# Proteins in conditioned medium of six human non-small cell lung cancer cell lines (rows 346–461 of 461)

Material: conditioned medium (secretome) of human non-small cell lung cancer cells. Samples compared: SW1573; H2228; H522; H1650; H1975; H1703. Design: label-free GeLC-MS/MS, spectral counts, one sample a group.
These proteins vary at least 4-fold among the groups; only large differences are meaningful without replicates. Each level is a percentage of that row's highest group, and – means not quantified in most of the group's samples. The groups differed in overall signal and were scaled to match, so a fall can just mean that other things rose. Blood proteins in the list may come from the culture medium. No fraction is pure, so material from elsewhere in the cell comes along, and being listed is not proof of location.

- OLFML3 | SW1573 = 28, H2228 = 14, H522 = –, H1650 = –, H1975 = 100, H1703 = –
- CORO1B | SW1573 = 46, H2228 = 49, H522 = 32, H1650 = 14, H1975 = 100, H1703 = 76
- PSMD5 | SW1573 = 28, H2228 = 100, H522 = –, H1650 = 14, H1975 = 63, H1703 = 26
- LACTB2 | SW1573 = 66, H2228 = 100, H522 = 46, H1650 = 85, H1975 = 55, H1703 = 9
- ADH5 | SW1573 = 19, H2228 = 100, H522 = 86, H1650 = 28, H1975 = 55, H1703 = 69
- CDH1 | SW1573 = –, H2228 = 87, H522 = –, H1650 = 100, H1975 = 16, H1703 = –
- TINAGL1 | SW1573 = 38, H2228 = 22, H522 = –, H1650 = 100, H1975 = –, H1703 = –
- SERPINB5 | SW1573 = –, H2228 = 22, H522 = –, H1650 = 100, H1975 = 8, H1703 = –
- GFUS | SW1573 = 48, H2228 = 29, H522 = 20, H1650 = 100, H1975 = 24, H1703 = 44
- S100A4 | SW1573 = –, H2228 = 14, H522 = –, H1650 = 100, H1975 = 64, H1703 = –
- CD59 | SW1573 = 38, H2228 = 65, H522 = 20, H1650 = 100, H1975 = 72, H1703 = 70
- ITGB1 | SW1573 = 10, H2228 = 79, H522 = 27, H1650 = 100, H1975 = 64, H1703 = 96
- TATDN1 | SW1573 = 19, H2228 = 51, H522 = 67, H1650 = 100, H1975 = 16, H1703 = 61
- PGM2 | SW1573 = 10, H2228 = 22, H522 = 27, H1650 = 100, H1975 = 88, H1703 = –
- SF3B2 | SW1573 = 58, H2228 = 14, H522 = 100, H1650 = –, H1975 = 48, H1703 = 87
- CAP2 | SW1573 = –, H2228 = –, H522 = 100, H1650 = –, H1975 = 8, H1703 = 17
- PFKP | SW1573 = 87, H2228 = 51, H522 = 100, H1650 = 14, H1975 = 40, H1703 = 61
- PTK7 | SW1573 = –, H2228 = 22, H522 = 100, H1650 = –, H1975 = –, H1703 = 17
- AP2A1 | SW1573 = 10, H2228 = 43, H522 = 100, H1650 = 29, H1975 = 32, H1703 = 78
- TXNDC12 | SW1573 = 100, H2228 = 23, H522 = 35, H1650 = 15, H1975 = –, H1703 = 36
- MGAT2 | SW1573 = 100, H2228 = 23, H522 = –, H1650 = –, H1975 = –, H1703 = –
- AK2 | SW1573 = 100, H2228 = 23, H522 = 55, H1650 = 74, H1975 = 58, H1703 = 91
- RPS19 | SW1573 = 10, H2228 = 60, H522 = 69, H1650 = 45, H1975 = 33, H1703 = 100
- EIF3E | SW1573 = 10, H2228 = 75, H522 = 90, H1650 = –, H1975 = 100, H1703 = 100
- SEZ6L2 | SW1573 = 40, H2228 = –, H522 = 49, H1650 = –, H1975 = 17, H1703 = 100
- MCAM | SW1573 = –, H2228 = –, H522 = –, H1650 = 15, H1975 = 67, H1703 = 100
- RPS3A | SW1573 = 10, H2228 = 38, H522 = 28, H1650 = 15, H1975 = 17, H1703 = 100
- ACAA2 | SW1573 = –, H2228 = –, H522 = 21, H1650 = 75, H1975 = –, H1703 = 100
- PDCD6 | SW1573 = 30, H2228 = 45, H522 = 56, H1650 = 30, H1975 = 25, H1703 = 100
- CYFIP1 | SW1573 = 20, H2228 = 75, H522 = 76, H1650 = –, H1975 = 50, H1703 = 100
- CRK | SW1573 = 90, H2228 = 30, H522 = 56, H1650 = 15, H1975 = 100, H1703 = 100
- ME2 | SW1573 = –, H2228 = –, H522 = 21, H1650 = –, H1975 = –, H1703 = 100
- NLN | SW1573 = 40, H2228 = 45, H522 = 69, H1650 = 15, H1975 = 17, H1703 = 100
- LRP6 | SW1573 = 10, H2228 = –, H522 = –, H1650 = –, H1975 = –, H1703 = 100
- LRRFIP1 | SW1573 = 20, H2228 = 60, H522 = 14, H1650 = 75, H1975 = 100, H1703 = 82
- SEC31A | SW1573 = –, H2228 = 23, H522 = 70, H1650 = 30, H1975 = 100, H1703 = 55
- DCTN2 | SW1573 = 10, H2228 = 23, H522 = 83, H1650 = –, H1975 = 100, H1703 = 73
- B4GALT1 | SW1573 = 72, H2228 = 100, H522 = 28, H1650 = 15, H1975 = 25, H1703 = 9
- NUMA1 | SW1573 = 10, H2228 = 46, H522 = 100, H1650 = –, H1975 = 9, H1703 = 19
- DFFA | SW1573 = 31, H2228 = 8, H522 = 100, H1650 = –, H1975 = 43, H1703 = 37
- PPP5C | SW1573 = 10, H2228 = 31, H522 = 100, H1650 = 46, H1975 = 51, H1703 = 9
- COPS5 | SW1573 = 21, H2228 = 46, H522 = 100, H1650 = 61, H1975 = 77, H1703 = 65
- ISYNA1 | SW1573 = 93, H2228 = 8, H522 = 100, H1650 = –, H1975 = 51, H1703 = 56
- USP7 | SW1573 = 33, H2228 = 16, H522 = 30, H1650 = –, H1975 = 100, H1703 = 69
- BCCIP | SW1573 = 33, H2228 = 16, H522 = 53, H1650 = –, H1975 = 100, H1703 = 20
- NRP1 | SW1573 = 11, H2228 = 58, H522 = –, H1650 = 16, H1975 = 100, H1703 = –
- RNASET2 | SW1573 = –, H2228 = 8, H522 = 8, H1650 = –, H1975 = 100, H1703 = 20
- VSTM2L | SW1573 = –, H2228 = 99, H522 = 8, H1650 = 33, H1975 = 100, H1703 = 10
- CARM1 | SW1573 = –, H2228 = 8, H522 = 15, H1650 = –, H1975 = 100, H1703 = –
- API5 | SW1573 = 55, H2228 = 41, H522 = 99, H1650 = 16, H1975 = 100, H1703 = 10
- HDLBP | SW1573 = 11, H2228 = –, H522 = 15, H1650 = –, H1975 = 100, H1703 = 20
- U2AF2 | SW1573 = –, H2228 = 8, H522 = 46, H1650 = –, H1975 = 27, H1703 = 100
- DCBLD2 | SW1573 = 44, H2228 = –, H522 = –, H1650 = –, H1975 = 18, H1703 = 100
- TGFB1 | SW1573 = 33, H2228 = 33, H522 = 76, H1650 = 33, H1975 = 9, H1703 = 100
- RPS11 | SW1573 = 22, H2228 = 50, H522 = 54, H1650 = 16, H1975 = 9, H1703 = 100
- BTD | SW1573 = 33, H2228 = 17, H522 = 15, H1650 = 82, H1975 = 9, H1703 = 100
- S100A2 | SW1573 = –, H2228 = 100, H522 = –, H1650 = –, H1975 = 9, H1703 = –
- ANXA5 | SW1573 = 33, H2228 = 100, H522 = 23, H1650 = 82, H1975 = 37, H1703 = 70
- COPG1 | SW1573 = 11, H2228 = 100, H522 = 8, H1650 = 16, H1975 = 74, H1703 = 50
- S100A9 | SW1573 = –, H2228 = 100, H522 = –, H1650 = 16, H1975 = –, H1703 = –
- SUB1 | SW1573 = 22, H2228 = 100, H522 = 92, H1650 = 66, H1975 = 55, H1703 = 90
- NNMT | SW1573 = 78, H2228 = 100, H522 = –, H1650 = 16, H1975 = 55, H1703 = –
- YKT6 | SW1573 = –, H2228 = 100, H522 = 85, H1650 = –, H1975 = 83, H1703 = 10
- DBI | SW1573 = 78, H2228 = 100, H522 = 15, H1650 = 33, H1975 = 46, H1703 = 50
- CAPN2 | SW1573 = 11, H2228 = 100, H522 = –, H1650 = –, H1975 = 28, H1703 = –
- PAK2 | SW1573 = 11, H2228 = 100, H522 = 38, H1650 = 16, H1975 = 74, H1703 = 30
- SAE1 | SW1573 = 11, H2228 = 50, H522 = 100, H1650 = 49, H1975 = 65, H1703 = 50
- MRI1 | SW1573 = 11, H2228 = 8, H522 = 100, H1650 = –, H1975 = 46, H1703 = –
- PPIL3 | SW1573 = 33, H2228 = 75, H522 = 100, H1650 = 16, H1975 = 18, H1703 = 20
- PFN2 | SW1573 = 55, H2228 = 42, H522 = 100, H1650 = 16, H1975 = 18, H1703 = 50
- DCTN1 | SW1573 = 11, H2228 = 8, H522 = 100, H1650 = –, H1975 = 37, H1703 = 40
- PCSK1N | SW1573 = 55, H2228 = 42, H522 = 100, H1650 = –, H1975 = 18, H1703 = 40
- ALYREF | SW1573 = 22, H2228 = 75, H522 = 100, H1650 = 49, H1975 = 37, H1703 = 40
- AKAP12 | SW1573 = 100, H2228 = –, H522 = 15, H1650 = –, H1975 = –, H1703 = –
- EDN1 | SW1573 = 100, H2228 = 50, H522 = –, H1650 = –, H1975 = –, H1703 = 10
- CTPS1 | SW1573 = 100, H2228 = 33, H522 = 77, H1650 = –, H1975 = 18, H1703 = 10
- B3GAT3 | SW1573 = 100, H2228 = 33, H522 = 69, H1650 = –, H1975 = 37, H1703 = 20
- XYLT2 | SW1573 = 100, H2228 = 8, H522 = 8, H1650 = –, H1975 = 18, H1703 = 20
- BOLA2 | SW1573 = 67, H2228 = 51, H522 = 23, H1650 = 100, H1975 = 65, H1703 = 71
- EPDR1 | SW1573 = 67, H2228 = 76, H522 = 16, H1650 = 100, H1975 = 84, H1703 = 30
- SERPINB8 | SW1573 = –, H2228 = 8, H522 = –, H1650 = 100, H1975 = 9, H1703 = –
- VAT1 | SW1573 = –, H2228 = 36, H522 = 100, H1650 = 18, H1975 = 60, H1703 = 76
- HAGH | SW1573 = 12, H2228 = 18, H522 = 100, H1650 = 18, H1975 = 10, H1703 = 22
- CUL1 | SW1573 = 12, H2228 = 27, H522 = 100, H1650 = –, H1975 = 30, H1703 = –
- CCAR2 | SW1573 = –, H2228 = 9, H522 = 100, H1650 = –, H1975 = 60, H1703 = 11
- BSG | SW1573 = 12, H2228 = 81, H522 = 67, H1650 = 89, H1975 = 100, H1703 = 11
- MAPK1 | SW1573 = –, H2228 = 81, H522 = 25, H1650 = 18, H1975 = 100, H1703 = 22
- SRI | SW1573 = 48, H2228 = 63, H522 = 75, H1650 = 18, H1975 = 100, H1703 = 44
- HSPBP1 | SW1573 = 12, H2228 = 27, H522 = 33, H1650 = –, H1975 = 100, H1703 = 11
- COPB2 | SW1573 = 24, H2228 = 100, H522 = 50, H1650 = 54, H1975 = 100, H1703 = 98
- DNASE2 | SW1573 = 48, H2228 = 18, H522 = –, H1650 = 54, H1975 = 100, H1703 = 22
- VPS29 | SW1573 = 48, H2228 = 100, H522 = 59, H1650 = 18, H1975 = 60, H1703 = 99
- RHOA | SW1573 = 12, H2228 = 100, H522 = 50, H1650 = –, H1975 = 40, H1703 = 99
- DTYMK | SW1573 = 85, H2228 = 100, H522 = 84, H1650 = 18, H1975 = 80, H1703 = 44
- HLA-C | SW1573 = –, H2228 = 100, H522 = –, H1650 = –, H1975 = 10, H1703 = 66
- IL18 | SW1573 = 85, H2228 = 100, H522 = –, H1650 = 54, H1975 = 40, H1703 = 22
- TMOD3 | SW1573 = –, H2228 = 100, H522 = 8, H1650 = 36, H1975 = 50, H1703 = 11
- TWF1 | SW1573 = 24, H2228 = 100, H522 = 50, H1650 = 18, H1975 = 90, H1703 = 66
- KYNU | SW1573 = –, H2228 = 100, H522 = –, H1650 = –, H1975 = –, H1703 = 22
- PREP | SW1573 = 73, H2228 = 37, H522 = –, H1650 = 18, H1975 = 41, H1703 = 100
- EIF2A | SW1573 = –, H2228 = 9, H522 = –, H1650 = –, H1975 = –, H1703 = 100
- DHX15 | SW1573 = 24, H2228 = 28, H522 = 76, H1650 = –, H1975 = –, H1703 = 100
- PSMB9 | SW1573 = –, H2228 = 83, H522 = 8, H1650 = 36, H1975 = 41, H1703 = 100
- BAG3 | SW1573 = –, H2228 = 9, H522 = –, H1650 = 73, H1975 = 20, H1703 = 100
- NCKAP1 | SW1573 = 12, H2228 = 46, H522 = 93, H1650 = 18, H1975 = 31, H1703 = 100
- RPS4X | SW1573 = 37, H2228 = 55, H522 = 93, H1650 = 18, H1975 = 20, H1703 = 100
- COPS2 | SW1573 = 24, H2228 = 37, H522 = 68, H1650 = –, H1975 = 61, H1703 = 100
- LARS1 | SW1573 = –, H2228 = 37, H522 = 93, H1650 = –, H1975 = 20, H1703 = 100
- EEF1E1 | SW1573 = 49, H2228 = 64, H522 = 51, H1650 = 18, H1975 = 51, H1703 = 100
- DDB2 | SW1573 = 100, H2228 = 9, H522 = –, H1650 = –, H1975 = –, H1703 = –
- LIF | SW1573 = 100, H2228 = 19, H522 = –, H1650 = –, H1975 = –, H1703 = 11
- HNRNPDL | SW1573 = 100, H2228 = 85, H522 = 61, H1650 = 19, H1975 = 52, H1703 = 45
- MESD | SW1573 = 100, H2228 = 38, H522 = 9, H1650 = 74, H1975 = 10, H1703 = 34
- HAVCR1 | SW1573 = 100, H2228 = 19, H522 = –, H1650 = –, H1975 = –, H1703 = –
- AK1 | SW1573 = 100, H2228 = 85, H522 = 61, H1650 = 37, H1975 = 93, H1703 = 23
- C1GALT1C1 | SW1573 = 100, H2228 = 19, H522 = 9, H1650 = –, H1975 = –, H1703 = –